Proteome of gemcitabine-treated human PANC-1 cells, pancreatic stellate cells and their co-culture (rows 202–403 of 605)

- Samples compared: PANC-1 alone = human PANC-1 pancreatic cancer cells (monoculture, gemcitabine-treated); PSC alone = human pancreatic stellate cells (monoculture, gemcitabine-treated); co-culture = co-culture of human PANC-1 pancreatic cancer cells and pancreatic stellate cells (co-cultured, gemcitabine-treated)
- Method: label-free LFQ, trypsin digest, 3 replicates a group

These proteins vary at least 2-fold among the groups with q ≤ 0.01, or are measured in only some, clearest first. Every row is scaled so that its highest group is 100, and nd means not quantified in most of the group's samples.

gene name	PANC-1 alone	PSC alone	co-culture
ANXA5	29	100	45
PCK2	nd	100	22
THBS1	nd	100	29
RPL10/RPL10L	34	100	29
CCT3	100	24	90
ENG	nd	100	27
AIP	100	14	78
BPGM	27	100	32
MYLK	nd	100	14
BST1	nd	100	26
COL1A2	nd	100	22
HNRNPF	100	27	93
CTSZ	26	100	29
GSTM2	25	100	44
RUVBL1	100	34	94
PPA1	100	36	100
POFUT1	100	24	87
NME1	100	36	96
EIF4A1	100	33	100
EIF3D	100	31	88
CCT2	100	28	76
RSL1D1	25	100	19
RPS19	34	100	34
CCT8	100	34	89
DDX3X	100	24	82
SEPTIN2	35	100	46
ACAT2	100	18	89
KTN1	100	17	47
HMGA1	20	100	31
DNAJB1	100	29	85
HSPE1	100	36	94
TAF15	29	100	35
EPB41L2	100	19	81
GPX4	28	100	32
DHX15	100	31	82
ATIC	100	33	90
RPS29	33	100	31
TCEAL3/TCEAL5	35	100	38
C1orf198	nd	100	24
RPL19	36	100	29
PSAT1	35	100	52
S100A10	35	100	36
KRT7	nd	100	19
RPL24	34	100	31
HMGB2	100	31	86
KHDRBS1	100	27	84
THY1	nd	100	24
SEPTIN7	37	100	46
SND1	37	100	47
RAP1GDS1	36	100	45
GTF2I	100	29	90
MACF1	93	11	100
SUMF2	32	100	44
CNN2	26	100	43
SCP2	29	100	43
EIF3F	100	27	74
GSN	39	100	48
RPL27A	35	100	34
CCT6A	100	30	83
MAPK3	26	100	34
MPST	22	100	34
PTGES3	100	34	83
ACTN1	39	100	57
OXCT1	35	100	39
TRIM28	100	32	94
VPS4B	95	25	100
MAPRE2	16	100	18
RPL22/RPL22L1	43	100	37
PSMD3	100	31	100
RPS25	39	100	37
NLN	100	33	88
CFL2	38	100	41
RPS26/RPS26P11	42	100	35
UGP2	39	100	49
RPL30	38	100	24
CYCS	27	100	34
RANBP2	100	30	81
GNS	33	100	41
SF1	100	30	82
RPS8	38	100	40
COPA	100	24	90
CCT7	100	35	88
PGM1	39	100	54
ATP5IF1	33	100	43
CCT5	100	35	90
H1-0	31	100	nd
CAT	100	19	100
HNRNPM	100	26	92
PLBD2	35	100	53
AK2	100	35	84
UGDH	100	32	97
AK3	nd	100	34
LAMC1	34	100	34
NUCKS1	36	100	53
RPS15A	33	100	32
RPL27	35	100	35
ERP29	37	100	46
DNM1L	100	15	61
XRCC6	100	37	99
TXNDC5	41	100	55
STMN1	98	39	100
RPS18	42	100	38
ANP32E	100	30	76
PALLD	nd	100	25
TUBB	88	22	100
MAP4	38	100	46
RPS20	38	100	39
PHPT1	28	100	29
MARCKS	37	100	52
HAGH	40	100	40
RPL7	38	100	32
EIF3K	100	27	79
HSPH1	100	41	90
SMS	100	37	91
STIP1	100	39	92
P4HB	44	100	57
BLVRA	100	39	85
UBA2	100	39	91
RPS27	42	100	41
YWHAQ	100	36	94
REXO2	37	100	43
PXN	100	28	88
ATP6V1G1	38	100	44
NPC2	39	100	50
AK1	40	100	55
PURA	40	100	27
RPS3A	41	100	40
RPL9	40	100	37
P4HA1	40	100	61
OAT	93	25	100
PFN2	28	100	37
PPM1G	100	40	83
GNAI2/GNAI1/GNAI3	35	100	47
SEC13	32	100	43
MAT2A	100	41	100
HSP90AB1	96	42	100
MSN	44	100	51
RPS15	42	100	37
AHSA1	100	22	58
TBC1D13	nd	100	30
SEC23IP	97	37	100
PSME3	100	37	71
CAPNS1	100	26	90
CACYBP	100	40	89
NNMT	nd	100	33
HSPB6	nd	100	28
PITRM1	38	100	40
GRN	36	100	29
CKAP5	100	23	83
WARS1	39	100	45
RPS7	44	100	48
GLUL	nd	100	32
HP1BP3	46	100	40
PSPH	37	100	43
OTUB1	100	45	92
TAGLN2	46	100	58
EIF3E	100	39	95
PRPS1	100	44	87
RCN1	43	100	59
NACA	90	34	100
GART	100	40	97
HK1	42	100	62
ECHS1	100	32	85
PEBP1	46	100	50
PPP1R12A	42	100	48
PPIB	41	100	53
BANF1	95	43	100
ANP32A	100	41	86
CCT4	100	39	90
DSP	nd	100	22
SEC31A	38	100	58
TBCB	100	39	92
TNS1	nd	100	28
DLST	41	100	43
TRMT112	100	39	99
EIF3J	99	39	100
IDE	100	40	79
FERMT2	29	100	89
CYB5R3	43	100	80
RPS3	45	100	46
RPS2	49	100	43
SNRPD3	94	44	100
SF3A3	100	25	78
IDH2	100	44	91
LPP	42	100	58
NAGK	39	100	48
ANXA2/ANXA2P2	44	100	57
S100A13	23	100	41
GNG12	34	100	57
EIF2A	100	23	76
TUBA1B	100	43	100
ALDH9A1	46	100	45
KLC1	46	100	49
G6PD	100	42	91
PYGB	100	46	95
CNDP2	100	45	92
RANBP1	100	49	96
HADH	48	100	46
EIF1AX/EIF1AY	46	100	49
PIN1	100	43	99
SWAP70	100	34	90
PFDN1	100	32	84